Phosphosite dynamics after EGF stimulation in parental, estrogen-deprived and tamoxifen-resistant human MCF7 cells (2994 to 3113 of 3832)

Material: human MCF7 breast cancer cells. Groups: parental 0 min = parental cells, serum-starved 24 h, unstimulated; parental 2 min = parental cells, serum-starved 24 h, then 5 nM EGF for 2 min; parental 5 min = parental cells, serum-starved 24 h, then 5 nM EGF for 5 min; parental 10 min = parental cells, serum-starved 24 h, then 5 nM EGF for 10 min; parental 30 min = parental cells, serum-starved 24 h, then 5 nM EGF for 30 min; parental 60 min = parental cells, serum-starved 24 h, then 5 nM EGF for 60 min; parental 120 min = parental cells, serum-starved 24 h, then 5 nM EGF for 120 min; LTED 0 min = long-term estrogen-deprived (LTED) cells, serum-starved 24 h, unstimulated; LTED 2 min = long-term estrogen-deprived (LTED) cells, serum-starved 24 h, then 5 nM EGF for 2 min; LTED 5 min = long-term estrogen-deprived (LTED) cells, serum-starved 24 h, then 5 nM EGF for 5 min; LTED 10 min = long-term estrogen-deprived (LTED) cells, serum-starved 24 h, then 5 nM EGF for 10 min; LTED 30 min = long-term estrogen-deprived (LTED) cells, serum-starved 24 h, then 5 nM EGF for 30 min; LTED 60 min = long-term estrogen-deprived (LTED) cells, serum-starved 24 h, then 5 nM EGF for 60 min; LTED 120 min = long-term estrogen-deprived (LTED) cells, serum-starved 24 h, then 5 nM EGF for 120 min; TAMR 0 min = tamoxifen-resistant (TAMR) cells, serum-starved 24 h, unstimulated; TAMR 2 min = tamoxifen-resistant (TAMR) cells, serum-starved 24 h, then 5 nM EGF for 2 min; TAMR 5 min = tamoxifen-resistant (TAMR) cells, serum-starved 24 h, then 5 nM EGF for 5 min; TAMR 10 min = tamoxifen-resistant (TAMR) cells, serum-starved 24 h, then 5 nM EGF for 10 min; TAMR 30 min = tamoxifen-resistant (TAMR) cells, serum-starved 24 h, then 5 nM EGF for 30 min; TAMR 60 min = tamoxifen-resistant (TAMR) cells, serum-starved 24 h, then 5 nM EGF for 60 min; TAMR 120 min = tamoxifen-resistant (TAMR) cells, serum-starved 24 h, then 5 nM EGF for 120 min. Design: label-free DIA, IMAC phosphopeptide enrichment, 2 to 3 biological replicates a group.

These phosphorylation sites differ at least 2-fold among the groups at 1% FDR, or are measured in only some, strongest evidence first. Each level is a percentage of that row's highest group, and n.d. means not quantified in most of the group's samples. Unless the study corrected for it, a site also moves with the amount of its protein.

gene	residue	accession	protein name	parental 0 min	parental 2 min	parental 5 min	parental 10 min	parental 30 min	parental 60 min	parental 120 min	LTED 0 min	LTED 2 min	LTED 5 min	LTED 10 min	LTED 30 min	LTED 60 min	LTED 120 min	TAMR 0 min	TAMR 2 min	TAMR 5 min	TAMR 10 min	TAMR 30 min	TAMR 60 min	TAMR 120 min
SHC1	Y427	P29353	SHC-transforming protein 1	n.d.	100	62	41	n.d.	n.d.	n.d.	n.d.	74	45	n.d.	n.d.	n.d.	n.d.	n.d.	60	66	49	19	n.d.	n.d.
HNRNPH1	S63	P31943	Heterogeneous nuclear ribonucleoprotein H	65	58	55	54	59	58	60	58	51	49	52	51	56	63	100	84	78	88	94	95	94
PAWR	S231	Q96IZ0	PRKC apoptosis WT1 regulator protein	24	29	28	56	29	36	19	70	55	61	100	68	83	57	52	25	73	69	68	50	27
REPS1	S482	Q96D71	RalBP1-associated Eps domain-containing protein 1	34	34	45	58	37	30	31	44	53	81	100	81	67	57	30	34	61	65	52	40	30
L1RE1	S145	Q9UN81	LINE-1 retrotransposable element ORF1 protein	62	55	55	62	63	63	60	89	76	65	66	97	85	100	35	36	33	32	n.d.	24	46
MGA	S1208	Q8IWI9	MAX gene-associated protein	65	70	92	100	71	62	66	41	37	56	87	69	46	39	41	60	69	86	80	61	33
GOT2	S143	P00505	Aspartate aminotransferase, mitochondrial	34	n.d.	n.d.	n.d.	38	n.d.	n.d.	n.d.	32	n.d.	n.d.	n.d.	n.d.	n.d.	81	86	91	85	92	98	100
FAM83H	S1003	Q6ZRV2	Protein FAM83H	100	72	61	80	61	72	84	65	71	77	34	69	40	54	49	44	34	49	28	32	39
TRIP10	S482	Q15642	Cdc42-interacting protein 4	56	48	20	n.d.	32	54	53	43	44	n.d.	31	37	40	35	n.d.	61	72	76	73	100	79
ZFC3H1	S206	O60293	Zinc finger C3H1 domain-containing protein	44	31	54	46	51	72	100	n.d.	n.d.	22	16	n.d.	24	n.d.	29	29	39	29	37	20	28
SF3B1	S488	O75533	Splicing factor 3B subunit 1	60	65	57	50	47	52	49	29	30	27	23	26	27	26	93	73	77	100	98	98	87
DNAJC9	S109	Q8WXX5	DnaJ homolog subfamily C member 9	33	28	23	25	29	25	28	48	30	21	23	27	27	33	35	99	100	30	36	39	29
RAB33B	T89	Q9H082	Ras-related protein Rab-33B	44	39	41	40	38	38	37	45	n.d.	44	33	48	47	41	89	84	75	100	71	77	84
HAUS6	S867	Q7Z4H7	HAUS augmin-like complex subunit 6	24	n.d.	48	51	92	38	31	34	21	54	74	92	100	55	19	14	29	n.d.	64	38	26
SEMA4C	S488	Q9C0C4	Semaphorin-4C	60	56	48	43	52	51	51	91	100	86	80	92	92	100	63	67	64	69	61	71	73
PRRT3	S815	Q5FWE3	Proline-rich transmembrane protein 3	36	30	31	27	31	33	37	98	86	93	86	97	88	100	59	64	50	56	60	62	71
IQSEC2	S393	Q5JU85	IQ motif and SEC7 domain-containing protein 2	70	49	45	46	52	49	51	100	82	81	73	83	87	76	45	45	33	31	33	35	29
GPRIN1	S895	Q7Z2K8	G protein-regulated inducer of neurite outgrowth 1	50	56	74	58	54	49	41	78	92	100	73	90	78	72	34	39	45	45	38	38	30
KIF21A	S1239	Q7Z4S6	Kinesin-like protein KIF21A	78	64	51	72	74	84	70	72	67	58	70	70	71	75	100	36	27	52	64	84	88
MAP3K3	S340	Q99759	Mitogen-activated protein kinase kinase kinase 3	81	69	n.d.	19	48	78	61	54	35	18	n.d.	34	n.d.	41	96	n.d.	n.d.	27	50	68	100
ARHGEF18	S921	Q6ZSZ5	Rho guanine nucleotide exchange factor 18	58	99	58	50	60	84	58	90	85	n.d.	100	n.d.	64	n.d.	32	n.d.	n.d.	18	n.d.	22	n.d.
TNRC18	S263	O15417	Trinucleotide repeat-containing gene 18 protein	86	82	75	75	66	83	81	100	92	86	77	72	82	89	29	24	43	31	34	28	47
PTPRA	Y798	P18433	Receptor-type tyrosine-protein phosphatase alpha	38	95	100	88	82	82	74	66	72	72	71	52	59	54	n.d.	24	72	21	20	n.d.	23
DHX9	S449	Q08211	ATP-dependent RNA helicase A	34	n.d.	31	n.d.	n.d.	36	31	83	90	90	81	n.d.	91	100	n.d.	n.d.	n.d.	29	16	n.d.	n.d.
DAB2IP	S978	Q5VWQ8	Disabled homolog 2-interacting protein	65	49	38	30	40	49	62	76	67	51	35	52	57	59	100	69	36	48	65	74	88
NHSL3	S215	Q9P206	NHS-like protein 3	29	31	27	27	28	34	31	65	98	100	49	84	93	87	65	70	64	61	91	53	86
PTPN2	S304	P17706	Tyrosine-protein phosphatase non-receptor type 2	84	78	77	76	81	81	93	93	93	92	100	90	77	99	65	44	44	55	52	53	52
LMNA	S458	P02545	Prelamin-A/C	53	51	54	74	78	62	70	34	33	29	48	34	33	40	63	56	52	88	81	92	100
GPHN	S319	Q9NQX3	Gephyrin	19	38	43	35	56	41	35	81	100	81	83	86	77	n.d.	20	47	35	51	39	26	37
DYNC1LI1	S487	Q9Y6G9	Cytoplasmic dynein 1 light intermediate chain 1	26	29	20	16	19	29	23	41	38	40	43	50	39	42	75	100	95	65	64	70	49
ITPKB	S269	P27987	Inositol-trisphosphate 3-kinase B	30	31	n.d.	33	47	n.d.	n.d.	39	n.d.	n.d.	78	66	100	70	n.d.	15	21	n.d.	n.d.	n.d.	n.d.
ITPK1	S358	Q13572	Inositol-tetrakisphosphate 1-kinase	52	42	100	52	45	67	55	20	n.d.	27	33	20	24	n.d.	n.d.	n.d.	16	n.d.	n.d.	n.d.	n.d.
RPL23	S17	P62829	Large ribosomal subunit protein uL14	34	34	34	30	24	23	29	46	50	32	42	42	47	44	96	85	97	99	99	100	99
PRPF40A	S809	O75400	Pre-mRNA-processing factor 40 homolog A	33	15	25	31	30	28	36	42	36	32	33	28	33	29	100	56	50	87	76	73	88
PPFIA1	S668	Q13136	Liprin-alpha-1	76	100	93	82	99	86	85	60	66	61	58	67	54	78	68	34	34	45	57	60	60
GEN1	S269	Q17RS7	Flap endonuclease GEN homolog 1	67	61	78	91	81	69	100	52	n.d.	65	58	56	47	52	24	43	15	24	n.d.	25	22
NUMA1	S1840	Q14980	Nuclear mitotic apparatus protein 1	27	n.d.	n.d.	n.d.	n.d.	n.d.	20	53	55	52	62	48	45	47	77	80	77	100	80	77	73
DOP1B	S1085	Q9Y3R5	Protein DOP1B	29	32	28	n.d.	33	33	32	100	78	98	63	93	90	77	63	85	86	73	74	77	91
CDKL5	S720	O76039	Cyclin-dependent kinase-like 5	n.d.	n.d.	n.d.	n.d.	n.d.	n.d.	n.d.	89	100	97	71	79	56	77	n.d.	n.d.	n.d.	n.d.	18	n.d.	n.d.
TNS3	S866	Q68CZ2	Tensin-3	n.d.	n.d.	n.d.	n.d.	n.d.	n.d.	n.d.	21	n.d.	17	24	20	n.d.	n.d.	14	70	100	96	57	40	n.d.
DDX21	S71	Q9NR30	Nucleolar RNA helicase 2	100	100	95	92	85	86	93	52	47	41	42	43	43	48	81	83	81	57	65	62	53
ZFYVE26	S1275	Q68DK2	Zinc finger FYVE domain-containing protein 26	n.d.	n.d.	n.d.	33	n.d.	n.d.	n.d.	n.d.	n.d.	51	68	n.d.	79	18	n.d.	16	100	51	27	n.d.	n.d.
UHRF1	S91	Q96T88	E3 ubiquitin-protein ligase UHRF1	51	75	72	52	65	66	71	100	87	94	83	90	89	87	45	53	38	36	37	41	37
PHF3	S680	Q92576	PHD finger protein 3	23	n.d.	32	71	45	32	31	18	25	27	100	54	63	61	25	32	82	52	58	62	29
GPRIN1	S75	Q7Z2K8	G protein-regulated inducer of neurite outgrowth 1	n.d.	57	85	100	77	81	35	33	n.d.	52	n.d.	58	33	56	25	32	n.d.	n.d.	n.d.	n.d.	14
DLG5	S1263	Q8TDM6	Disks large homolog 5	67	82	71	81	74	100	86	40	48	44	49	54	53	49	33	30	30	41	43	42	44
ZC3H13	S845	Q5T200	Zinc finger CCCH domain-containing protein 13	87	89	83	71	87	87	100	69	63	58	64	61	32	65	53	19	21	25	25	31	28
FAM193B	S785	Q96PV7	Protein FAM193B	42	37	71	80	78	70	55	44	33	62	100	81	73	59	26	35	71	64	53	45	32
CKAP5	S1861	Q14008	Cytoskeleton-associated protein 5	63	36	30	29	28	35	33	27	25	21	21	17	15	26	67	100	73	35	47	32	66
SMARCA4	S699	P51532	SWI/SNF-related matrix-associated actin-dependent regulator of chromatin subfamily A member 4	40	60	58	48	59	46	55	37	33	36	32	41	36	28	82	100	78	77	95	97	92
CLCN3	S745	P51790	H(+)/Cl(-) exchange transporter 3	23	33	34	32	31	32	30	61	95	79	100	69	90	70	n.d.	23	32	22	n.d.	22	22
KIF23	S867	Q02241	Kinesin-like protein KIF23	60	60	55	41	43	39	31	100	78	82	63	74	71	66	56	63	55	41	42	32	36
PTPRK	S856	Q15262	Receptor-type tyrosine-protein phosphatase kappa	60	88	76	62	100	93	92	30	63	44	64	54	53	61	35	18	17	34	49	48	57
TSEN54	S178	Q7Z6J9	tRNA-splicing endonuclease subunit Sen54	32	41	49	54	44	76	32	n.d.	27	33	51	52	42	33	48	71	83	93	100	78	56
FOSL2	S120	P15408	Fos-related antigen 2	100	89	74	78	100	84	87	76	62	56	60	75	62	64	28	29	25	21	25	32	27
SOWAHB	S761	A6NEL2	Ankyrin repeat domain-containing protein SOWAHB	n.d.	n.d.	n.d.	n.d.	n.d.	n.d.	n.d.	38	n.d.	n.d.	n.d.	n.d.	30	n.d.	87	100	94	57	68	79	64
SMAD2	T8	Q15796	Mothers against decapentaplegic homolog 2	92	100	83	79	84	82	81	22	20	21	24	17	20	29	30	18	28	26	22	21	31
ERBB3	S686	P21860	Receptor tyrosine-protein kinase erbB-3	99	86	71	85	97	88	83	68	86	60	89	67	87	100	37	26	37	23	33	42	45
EPS15L1	S255	Q9UBC2	Epidermal growth factor receptor substrate 15-like 1	96	100	87	91	85	99	89	64	65	57	59	57	58	60	39	17	20	36	36	39	41
SON	S1026 and/or S1051	P18583	Protein SON	23	n.d.	55	33	n.d.	27	n.d.	n.d.	45	61	79	26	27	28	32	75	100	70	37	29	22
MATR3	S631	P43243	Matrin-3	46	29	43	44	42	45	43	35	44	34	42	33	33	38	81	91	86	64	100	100	92
FAM53C	S299	Q9NYF3	Protein FAM53C	88	92	74	84	89	77	87	83	90	79	81	88	82	100	54	28	46	48	56	56	60
RB1	S788	P06400	Retinoblastoma-associated protein	93	57	38	54	100	98	91	51	60	28	39	52	76	67	69	78	40	40	78	93	82
KMT2D	S4849	O14686	Histone-lysine N-methyltransferase 2D	61	47	49	52	56	50	56	45	48	39	46	44	42	50	100	81	73	83	87	96	95
TMEM63C	S77	Q9P1W3	Osmosensitive cation channel TMEM63C	100	96	98	75	82	93	73	n.d.	n.d.	n.d.	n.d.	n.d.	21	n.d.	34	39	47	55	54	45	75
PLEKHA7	S907	Q6IQ23	Pleckstrin homology domain-containing family A member 7	n.d.	n.d.	32	28	n.d.	23	17	32	42	n.d.	60	44	46	n.d.	n.d.	79	100	75	60	64	51
SZT2	S2132	Q5T011	KICSTOR complex protein SZT2	n.d.	n.d.	n.d.	n.d.	n.d.	n.d.	n.d.	n.d.	57	n.d.	n.d.	90	100	39	n.d.	14	n.d.	72	41	23	n.d.
ARHGAP21	S1713	Q5T5U3	Rho GTPase-activating protein 21	n.d.	n.d.	69	41	n.d.	n.d.	n.d.	n.d.	n.d.	47	55	21	n.d.	n.d.	n.d.	n.d.	53	100	35	n.d.	n.d.
CTNND2	S415	Q9UQB3	Catenin delta-2	50	51	55	51	39	38	45	63	61	75	66	68	61	58	n.d.	100	66	36	28	n.d.	n.d.
SLC35A5	S416 and/or S419	Q9BS91	UDP-sugar transporter protein SLC35A5	n.d.	78	65	81	n.d.	100	95	n.d.	25	n.d.	n.d.	n.d.	n.d.	19	n.d.	57	63	70	62	n.d.	n.d.
FRA10AC1	S12	Q70Z53	Protein FRA10AC1	57	81	82	87	94	85	81	89	91	94	100	97	81	81	49	40	24	43	44	29	41
SLAIN2	S413	Q9P270	SLAIN motif-containing protein 2	95	100	89	83	87	92	96	70	75	60	57	52	49	73	55	35	38	37	33	41	44
NCOR2	S2258	Q9Y618	Nuclear receptor corepressor 2	99	100	93	95	90	93	96	38	36	37	36	36	38	37	52	39	54	53	53	44	49
FAM83B	T782	Q5T0W9	Protein FAM83B	94	100	87	60	73	93	90	70	64	54	49	41	61	73	37	33	18	n.d.	21	21	34
DNMT1	S732	P26358	DNA (cytosine-5)-methyltransferase 1	37	33	30	37	26	34	30	88	77	73	75	80	95	100	71	64	62	49	68	78	77
HERC1	S1521	Q15751	Probable E3 ubiquitin-protein ligase HERC1	99	63	65	64	87	81	98	100	89	23	82	79	89	88	36	63	n.d.	49	45	20	26
CCDC9	S80	Q9Y3X0	Coiled-coil domain-containing protein 9	100	89	85	81	78	88	85	73	67	67	56	62	67	63	50	49	43	53	44	47	50
AKAP11	S422	Q9UKA4	A-kinase anchor protein 11	76	73	58	48	88	100	94	88	61	54	61	59	71	89	33	n.d.	n.d.	n.d.	n.d.	27	47
NPM1	S195	P06748	Nucleophosmin	34	36	35	34	44	35	47	35	29	40	26	26	38	n.d.	69	100	70	58	69	44	65
IRS1	S1142	P35568	Insulin receptor substrate 1	52	74	100	72	68	70	52	20	26	30	29	21	25	22	35	34	56	42	45	34	35
RBBP4	S355	Q09028	Histone-binding protein RBBP4	56	48	41	28	54	49	21	60	53	53	56	57	60	50	93	88	75	85	92	100	91
MTSS2	S579	Q765P7	Protein MTSS 2	43	39	38	40	32	50	38	28	26	24	24	24	30	26	76	83	100	53	43	38	37
ATF7IP	S113	Q6VMQ6	Activating transcription factor 7-interacting protein 1	91	88	90	81	86	92	95	38	38	35	39	36	38	37	87	64	84	92	80	99	100
WDTC1	S511	Q8N5D0	WD and tetratricopeptide repeats protein 1	91	80	76	63	94	100	99	95	87	94	79	89	62	99	43	43	26	45	54	67	41
ARFGAP2	S334	Q8N6H7	ADP-ribosylation factor GTPase-activating protein 2	n.d.	n.d.	91	39	n.d.	n.d.	n.d.	n.d.	37	56	100	37	22	n.d.	n.d.	24	57	36	21	16	n.d.
BCAR3	S290	O75815	Breast cancer anti-estrogen resistance protein 3	35	45	46	37	35	39	34	33	34	19	29	30	24	24	76	84	100	93	87	78	90
HDGFL2	T159	Q7Z4V5	Hepatoma-derived growth factor-related protein 2	15	n.d.	18	n.d.	n.d.	47	69	59	99	78	87	91	91	99	84	100	73	61	93	57	58
EEPD1	S25	Q7L9B9	Endonuclease/exonuclease/phosphatase family domain-containing protein 1	87	62	65	59	73	98	100	59	41	24	36	36	35	52	66	73	53	49	49	56	69
METAP2	S60 and/or S63	P50579	Methionine aminopeptidase 2	86	92	77	84	78	85	100	47	41	42	38	35	31	32	88	59	56	64	68	59	88
NUP214	S666	P35658	Nuclear pore complex protein Nup214	100	58	46	87	81	61	63	52	48	52	53	64	68	51	47	20	24	55	51	84	60
SGO1	S461	Q5FBB7	Shugoshin 1	39	n.d.	n.d.	32	38	45	44	91	70	74	73	86	94	100	75	52	54	47	56	78	66
CLTC	S1494	Q00610	Clathrin heavy chain 1	66	61	59	59	53	59	58	39	35	33	33	30	40	38	76	81	100	93	86	87	84
CORO7	S879	P57737	Coronin-7	n.d.	n.d.	n.d.	15	n.d.	n.d.	n.d.	n.d.	n.d.	26	30	20	n.d.	n.d.	n.d.	74	100	71	42	33	n.d.
PKP2	S251	Q99959	Plakophilin-2	45	50	58	56	57	56	58	38	32	34	35	42	45	43	88	65	54	69	92	100	89
ELF1	S163	P32519	ETS-related transcription factor Elf-1	100	85	78	84	72	88	89	81	84	75	85	79	72	79	17	29	46	19	24	19	26
ZC3HAV1	S378	Q7Z2W4	Zinc finger CCCH-type antiviral protein 1	67	82	100	91	59	63	56	45	53	55	64	50	47	51	23	28	40	38	26	22	22
PPFIA1	S77	Q13136	Liprin-alpha-1	31	26	25	30	28	34	24	58	53	45	57	57	52	56	96	100	77	79	68	85	73
MYO18A	S140	Q92614	Unconventional myosin-XVIIIa	37	37	33	26	31	32	34	52	68	53	46	47	40	45	87	100	95	89	86	78	90
HIVEP1	S1000	P15822	Zinc finger protein 40	n.d.	n.d.	70	100	n.d.	n.d.	n.d.	n.d.	n.d.	70	96	38	23	n.d.	n.d.	n.d.	50	78	47	n.d.	n.d.
CASP2	S340	P42575	Caspase-2	47	48	43	41	59	58	56	81	74	82	80	90	100	83	35	30	35	44	39	42	43
LMNB1	S391	P20700	Lamin-B1	68	67	59	55	53	51	54	100	96	86	95	88	99	93	44	35	51	42	43	47	41
TRIM37	S454	O94972	E3 ubiquitin-protein ligase TRIM37	53	47	44	47	50	51	50	73	79	73	76	79	73	81	100	77	74	90	83	90	92
EIF4B	S422	P23588	Eukaryotic translation initiation factor 4B	22	17	36	52	63	55	39	37	42	70	54	75	87	66	33	49	100	90	80	37	48
USP34	S3358 and/or S3359	Q70CQ2	Ubiquitin carboxyl-terminal hydrolase 34	16	21	22	18	30	29	37	35	31	35	35	48	53	46	40	60	56	61	80	98	100
MAP3K21	T592	Q5TCX8	Mitogen-activated protein kinase kinase kinase 21	61	71	67	62	65	41	45	36	51	33	42	37	45	n.d.	88	72	72	94	90	87	100
ARK2N	S67	Q96B23	Protein ARK2N	n.d.	35	n.d.	37	32	n.d.	n.d.	29	n.d.	28	n.d.	n.d.	n.d.	n.d.	88	n.d.	96	100	n.d.	61	n.d.
RUBCN	S410	Q92622	Run domain Beclin-1-interacting and cysteine-rich domain-containing protein	42	31	31	n.d.	40	n.d.	55	n.d.	30	41	20	32	34	n.d.	95	73	78	85	95	71	100
MSTO1	S495	Q9BUK6	Protein misato homolog 1	86	100	73	76	76	67	63	45	28	21	22	31	n.d.	n.d.	53	44	53	45	46	54	n.d.
TUBA1C	S439	Q9BQE3	Tubulin alpha-1C chain	24	23	23	29	20	28	28	59	57	43	29	30	45	61	89	56	53	70	65	100	85
GZF1	S613	Q9H116	GDNF-inducible zinc finger protein 1	100	84	83	82	84	88	91	84	78	80	74	73	76	82	48	58	58	50	56	47	55
MTSS2	S639	Q765P7	Protein MTSS 2	68	60	52	40	37	51	45	29	33	21	20	22	22	27	93	100	80	83	80	71	79
GAPVD1	S1019	Q14C86	GTPase-activating protein and VPS9 domain-containing protein 1	20	27	35	33	35	36	36	39	32	50	55	90	78	67	33	79	50	64	99	100	62
BAZ1A	S1353	Q9NRL2	Bromodomain adjacent to zinc finger domain protein 1A	49	40	54	45	47	54	52	100	85	82	72	81	92	88	36	33	43	38	26	27	29
METTL3	S30	Q86U44	N(6)-adenosine-methyltransferase catalytic subunit METTL3	32	52	52	83	86	56	38	42	41	36	100	72	88	68	16	52	55	40	76	51	44
PRKAR1B	S77	P31321	cAMP-dependent protein kinase type I-beta regulatory subunit	60	64	59	53	59	50	62	100	98	92	88	84	79	94	32	46	27	22	23	29	30
ATP1A1	S653	P05023	Sodium/potassium-transporting ATPase subunit alpha-1	n.d.	25	30	31	29	31	26	46	27	44	36	44	49	43	100	66	91	91	91	92	88
FRA10AC1	S9	Q70Z53	Protein FRA10AC1	58	82	80	83	90	86	82	90	92	95	100	98	82	82	46	41	24	43	42	29	42
DPF2	S142	Q92785	Zinc finger protein ubi-d4	41	50	59	61	40	30	41	58	83	69	100	37	47	80	55	48	52	97	46	40	44
EPS8	S659	Q12929	Epidermal growth factor receptor kinase substrate 8	100	78	67	71	92	42	53	61	55	43	67	66	62	32	20	33	25	21	20	31	16
MLPH	S444	Q9BV36	Melanophilin	76	93	100	67	67	73	66	64	61	58	75	66	71	64	n.d.	18	41	n.d.	n.d.	n.d.	17